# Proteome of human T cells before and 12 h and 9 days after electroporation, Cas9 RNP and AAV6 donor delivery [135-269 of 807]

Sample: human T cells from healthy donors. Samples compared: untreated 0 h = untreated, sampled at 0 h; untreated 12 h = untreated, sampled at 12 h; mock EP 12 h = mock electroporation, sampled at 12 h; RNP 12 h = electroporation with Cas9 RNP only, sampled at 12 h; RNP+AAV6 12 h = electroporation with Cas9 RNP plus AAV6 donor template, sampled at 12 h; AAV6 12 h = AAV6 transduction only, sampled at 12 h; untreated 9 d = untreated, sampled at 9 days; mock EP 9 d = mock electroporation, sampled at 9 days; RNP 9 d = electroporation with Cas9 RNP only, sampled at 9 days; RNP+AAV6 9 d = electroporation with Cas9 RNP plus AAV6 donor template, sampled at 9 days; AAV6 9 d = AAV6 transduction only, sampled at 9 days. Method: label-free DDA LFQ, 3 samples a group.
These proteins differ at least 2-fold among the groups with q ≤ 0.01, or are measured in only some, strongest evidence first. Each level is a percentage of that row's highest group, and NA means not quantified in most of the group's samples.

symbol,protein,untreated 0 h,untreated 12 h,mock EP 12 h,RNP 12 h,RNP+AAV6 12 h,AAV6 12 h,untreated 9 d,mock EP 9 d,RNP 9 d,RNP+AAV6 9 d,AAV6 9 d
MYO1E,Unconventional myosin-Ie,13,13,18,15,12,15,88,41,100,46,31
RBM19,Probable RNA-binding protein 19,78,69,100,88,88,85,16,20,27,27,26
DOCK2,Dedicator of cytokinesis protein 2,47,43,49,47,50,47,89,85,95,100,100
CRIP1,Cysteine-rich protein 1,8,20,16,10,18,24,100,69,69,51,64
NCAPG2,Condensin-2 complex subunit G2,13,40,36,47,47,45,86,83,100,84,84
TRPV2,Transient receptor potential cation channel subfamily V member 2,21,14,14,10,20,14,100,91,63,87,85
CNN2,Calponin-2,51,48,31,29,32,41,87,100,96,81,99
SEMA4D,Semaphorin-4D,46,32,21,23,NA,52,89,100,85,85,74
SOD2,"Superoxide dismutase [Mn], mitochondrial",60,72,90,98,100,66,33,39,30,26,36
FDFT1,Squalene synthase,47,35,33,32,32,31,79,95,100,81,87
EVL,Ena/VASP-like protein,29,27,27,28,26,29,86,100,92,100,81
DTX3L,E3 ubiquitin-protein ligase DTX3L,13,35,35,32,30,35,100,68,83,81,81
SNX17,Sorting nexin-17,34,38,25,29,21,38,94,74,87,100,86
LSP1,Lymphocyte-specific protein 1,39,35,34,31,31,35,100,82,81,86,96
PSMB6,Proteasome subunit beta type-6,100,83,80,83,75,94,38,46,42,33,28
SERBP1,SERPINE1 mRNA-binding protein 1,100,80,74,63,58,73,46,43,41,38,40
RNF213,E3 ubiquitin-protein ligase RNF213,42,33,38,37,39,37,98,91,100,97,92
AHNAK,Neuroblast differentiation-associated protein AHNAK,42,35,55,53,48,33,100,100,92,86,88
METAP2,Methionine aminopeptidase 2,96,97,77,76,70,100,32,35,38,39,41
SCPEP1,Retinoid-inducible serine carboxypeptidase,29,35,23,25,28,26,72,100,97,69,56
H1-0,Histone H1.0,100,71,81,98,93,53,21,24,17,22,21
STAU2,Double-stranded RNA-binding protein Staufen homolog 2,30,28,38,18,36,36,71,100,99,72,78
MPG,DNA-3-methyladenine glycosylase,46,34,32,39,38,46,85,68,93,88,100
AK6,Adenylate kinase isoenzyme 6,84,96,94,77,72,100,21,29,55,43,29
AGFG1,Arf-GAP domain and FG repeat-containing protein 1,64,100,69,69,50,96,30,28,26,22,22
SNX9,Sorting nexin-9,81,93,98,100,85,92,32,30,37,30,30
UTP14A,U3 small nucleolar RNA-associated protein 14 homolog A,94,100,92,97,95,98,39,28,38,43,43
NPM1,Nucleophosmin,100,90,92,89,88,85,43,56,51,49,48
NUCB2,Nucleobindin-2,28,39,45,49,44,35,100,95,82,92,85
HK2,Hexokinase-2,78,100,73,73,85,78,33,43,49,46,29
GBP1,Guanylate-binding protein 1,50,49,33,29,34,43,90,100,70,60,69
TOMM34,Mitochondrial import receptor subunit TOM34,100,94,76,76,70,81,36,38,32,39,39
COX6C,Cytochrome c oxidase subunit 6C,30,24,30,30,32,29,79,100,55,59,75
CD70,CD70 antigen,18,16,21,18,17,29,22,12,37,100,46
OAS2,2'-5'-oligoadenylate synthase 2,42,50,43,31,36,47,97,90,95,81,100
DEGS1,Sphingolipid delta(4)-desaturase DES1,31,40,51,48,40,44,78,93,88,100,99
GLIPR2,Golgi-associated plant pathogenesis-related protein 1,42,39,44,41,39,37,100,95,66,82,81
ACADVL,"Very long-chain specific acyl-CoA dehydrogenase, mitochondrial",35,46,64,68,69,45,100,93,93,99,93
FYN/YES1,Tyrosine-protein kinase Fyn,100,94,85,74,79,91,33,41,43,35,40
NOP16,Nucleolar protein 16,26,100,58,69,56,62,25,19,30,28,28
CEBPB,CCAAT/enhancer-binding protein beta,91,86,60,70,63,100,NA,NA,NA,23,29
NUFIP2,FMR1-interacting protein NUFIP2,53,94,100,78,73,90,43,38,36,34,39
MIX23,Protein MIX23,57,86,83,100,99,71,46,29,41,28,39
CARHSP1,Calcium-regulated heat-stable protein 1,17,28,26,19,21,29,51,100,69,52,75
ISG15,Ubiquitin-like protein ISG15,19,26,25,24,24,29,100,77,65,66,80
DNAJA1,DnaJ homolog subfamily A member 1,62,100,78,76,69,92,42,46,43,42,41
IL4I1,L-amino-acid oxidase,100,44,71,97,81,65,24,17,39,25,33
MRI1,Methylthioribose-1-phosphate isomerase,NA,12,19,16,16,28,64,25,50,58,100
PSD4,PH and SEC7 domain-containing protein 4,8,35,36,40,28,43,85,50,100,93,87
CD2,T-cell surface antigen CD2,74,100,79,73,78,82,39,41,35,42,47
PTPRJ,Receptor-type tyrosine-protein phosphatase eta,38,32,34,27,26,26,99,79,78,85,100
SMC2,Structural maintenance of chromosomes protein 2,46,52,50,47,48,58,89,99,100,90,91
DCP1A,mRNA-decapping enzyme 1A,73,74,76,78,100,90,31,38,36,29,42
GAR1,H/ACA ribonucleoprotein complex subunit 1,92,85,91,92,100,81,38,33,41,47,48
BCL2L1,Bcl-2-like protein 1,100,80,65,61,67,95,21,23,30,39,25
HSPE1,"10 kDa heat shock protein, mitochondrial",71,94,98,97,100,92,61,48,48,42,42
HLA-DRB1,"HLA class II histocompatibility antigen, DRB1 beta chain",30,23,26,28,26,21,100,76,76,71,72
NHP2,H/ACA ribonucleoprotein complex subunit 2,73,85,100,94,97,72,45,39,37,48,42
ARHGDIB,Rho GDP-dissociation inhibitor 2,37,32,26,29,30,35,73,100,78,65,72
GPSM3,G-protein-signaling modulator 3,21,21,28,22,23,30,73,53,100,53,89
TNFAIP8,Tumor necrosis factor alpha-induced protein 8,97,100,91,80,79,91,28,31,40,35,31
NAGA,Alpha-N-acetylgalactosaminidase,25,23,34,NA,23,20,97,100,80,65,87
SDCBP,Syntenin-1,59,72,100,93,96,76,32,30,34,34,33
ARHGEF6,Rho guanine nucleotide exchange factor 6,32,43,36,39,37,41,87,95,100,81,89
HSPD1,"60 kDa heat shock protein, mitochondrial",73,85,97,97,100,81,43,46,48,46,43
BTLA,B- and T-lymphocyte attenuator,30,29,25,31,17,18,100,57,49,75,56
GM2A,Ganglioside GM2 activator,30,25,22,24,19,32,100,97,65,93,87
PSMB7,Proteasome subunit beta type-7,96,100,75,78,87,93,53,45,29,36,35
LIME1,Lck interacting transmembrane adaptor 1,NA,NA,NA,NA,NA,17,100,88,66,69,76
HSPH1,Heat shock protein 105 kDa,94,98,93,91,89,100,34,43,48,39,38
NFKB2,Nuclear factor NF-kappa-B p100 subunit,94,97,87,90,81,100,38,39,44,42,39
ANXA7,Annexin A7,83,87,85,88,100,93,40,47,43,41,44
NSA2,Ribosome biogenesis protein NSA2 homolog,20,100,100,81,82,92,46,48,54,45,47
ELMO2,Engulfment and cell motility protein 2,52,38,26,21,27,39,85,79,75,89,100
STK38,Serine/threonine-protein kinase 38,18,18,21,17,22,15,55,43,100,58,85
MYO1G,Unconventional myosin-Ig,40,40,47,45,50,40,85,100,82,98,96
OCC1,Overexpressed in colon carcinoma 1 protein,24,NA,NA,NA,NA,NA,81,95,52,100,79
EEA1,Early endosome antigen 1,89,100,64,74,66,87,35,28,39,33,33
H1-10,Histone H1.10,47,38,51,56,57,39,90,89,82,81,100
PRKACB,cAMP-dependent protein kinase catalytic subunit beta,26,16,22,18,17,20,100,35,82,70,89
AATF,Protein AATF,83,92,94,97,100,86,30,41,36,38,45
MVP,Major vault protein,53,47,54,54,54,48,100,88,85,89,93
PARP4,Protein mono-ADP-ribosyltransferase PARP4,32,36,38,32,37,28,100,72,83,92,94
NCAPG,Condensin complex subunit 3,26,47,32,28,29,39,64,79,100,74,70
INF2,Inverted formin-2,17,35,43,33,31,38,81,100,80,80,92
S100A10,Protein S100-A10,39,21,22,27,33,31,100,81,88,76,56
BTF3,Transcription factor BTF3,89,100,69,67,63,81,27,37,46,42,47
KCNAB2,Voltage-gated potassium channel subunit beta-2,46,41,36,38,31,38,77,98,100,90,91
FMNL1,Formin-like protein 1,53,51,51,51,52,48,87,90,89,93,100
TRIP10,Cdc42-interacting protein 4,100,64,59,50,37,63,27,42,26,23,27
NCAPH,Condensin complex subunit 2,41,62,43,41,39,58,85,93,100,95,88
AP1S2,AP-1 complex subunit sigma-2,30,39,26,33,34,31,70,100,73,72,89
STK10,Serine/threonine-protein kinase 10,41,49,41,39,42,48,94,100,81,85,84
DNAJC19,Mitochondrial import inner membrane translocase subunit TIM14,37,29,65,95,100,48,25,22,17,27,22
IKBIP,Inhibitor of nuclear factor kappa-B kinase-interacting protein,40,79,52,100,83,69,39,42,32,29,30
SGPL1,Sphingosine-1-phosphate lyase 1,77,70,100,90,87,80,29,29,37,36,30
ARPC2,Actin-related protein 2/3 complex subunit 2,59,53,46,44,42,54,89,100,88,82,84
ICAM2,Intercellular adhesion molecule 2,35,27,26,23,22,23,67,62,83,95,100
CKAP4,Cytoskeleton-associated protein 4,45,67,100,99,90,54,19,26,19,27,24
HSPA9,"Stress-70 protein, mitochondrial",66,82,96,98,100,81,48,50,48,47,46
GZMM,Granzyme M,NA,12,NA,NA,NA,NA,61,67,74,77,100
RBM26,RNA-binding protein 26,91,100,65,70,69,77,58,46,35,44,33
MDN1,Midasin,62,53,78,100,75,57,35,17,23,32,37
RETREG3,Reticulophagy regulator 3,35,23,39,37,46,32,93,88,87,100,96
CCM2,Cerebral cavernous malformations 2 protein,29,33,36,34,36,32,65,64,88,83,100
UTP20,Small subunit processome component 20 homolog,73,65,100,88,97,98,52,23,39,64,38
DCK,Deoxycytidine kinase,29,48,35,40,38,49,98,90,100,97,98
HEXB,Beta-hexosaminidase subunit beta,57,35,40,42,42,35,79,100,84,76,82
WDR36,WD repeat-containing protein 36,89,78,92,98,100,84,38,39,50,48,44
GNPDA1,Glucosamine-6-phosphate deaminase 1,49,77,73,80,78,100,29,36,20,22,26
SEPTIN1,Septin-1,48,48,45,44,46,44,89,88,100,84,97
HMGB3,High mobility group protein B3,35,61,44,42,32,62,87,100,87,80,87
KLC2,Kinesin light chain 2,75,100,66,72,73,90,26,NA,37,NA,39
NUP43,Nucleoporin Nup43,60,62,82,87,100,69,47,43,43,43,34
GPATCH4,G patch domain-containing protein 4,49,100,62,51,65,58,NA,NA,NA,15,NA
WDR74,WD repeat-containing protein 74,48,90,100,94,92,80,37,41,40,39,39
GRWD1,Glutamate-rich WD repeat-containing protein 1,45,78,100,74,97,82,34,28,37,36,28
CTSS,Cathepsin S,25,35,34,32,26,39,83,61,81,74,100
HMGB2,High mobility group protein B2,30,37,40,40,35,36,86,100,73,68,72
EVI2B,Protein EVI2B,61,23,34,38,41,47,93,100,97,86,96
MAP1LC3B/MAP1LC3B2/MAP1LC3A,Microtubule-associated protein 1 light chain 3 beta,60,55,96,100,95,65,39,27,39,34,42
PPT1,Palmitoyl-protein thioesterase 1,38,33,33,34,39,38,100,93,75,89,98
PEX11B,Peroxisomal membrane protein 11B,33,26,43,52,32,25,100,92,77,76,85
SHMT1,"Serine hydroxymethyltransferase, cytosolic",NA,42,33,21,16,36,82,86,96,57,100
CPM,Carboxypeptidase M,59,87,68,95,100,80,NA,NA,25,43,25
AP1G2,AP-1 complex subunit gamma-like 2,24,26,26,NA,27,24,87,69,70,64,100
CGGBP1,CGG triplet repeat-binding protein 1,48,37,43,38,37,45,81,100,68,73,82
PRORP,Mitochondrial ribonuclease P catalytic subunit,57,44,100,77,82,52,25,26,45,57,38
MPHOSPH10,U3 small nucleolar ribonucleoprotein protein MPP10,88,100,93,92,87,71,22,35,32,37,47
CD81,CD81 antigen,83,66,93,100,78,68,33,36,44,42,41
RBPJ,Recombining binding protein suppressor of hairless,58,100,76,69,82,85,52,44,34,37,36
CD44,CD44 antigen,91,81,85,93,100,85,48,55,36,43,44
H4C1,Histone H4,45,42,60,63,70,47,85,94,85,100,92
GYG1,Glycogenin-1,42,40,42,32,32,41,98,81,97,100,89
SRM,Spermidine synthase,100,84,95,85,79,91,36,38,59,51,52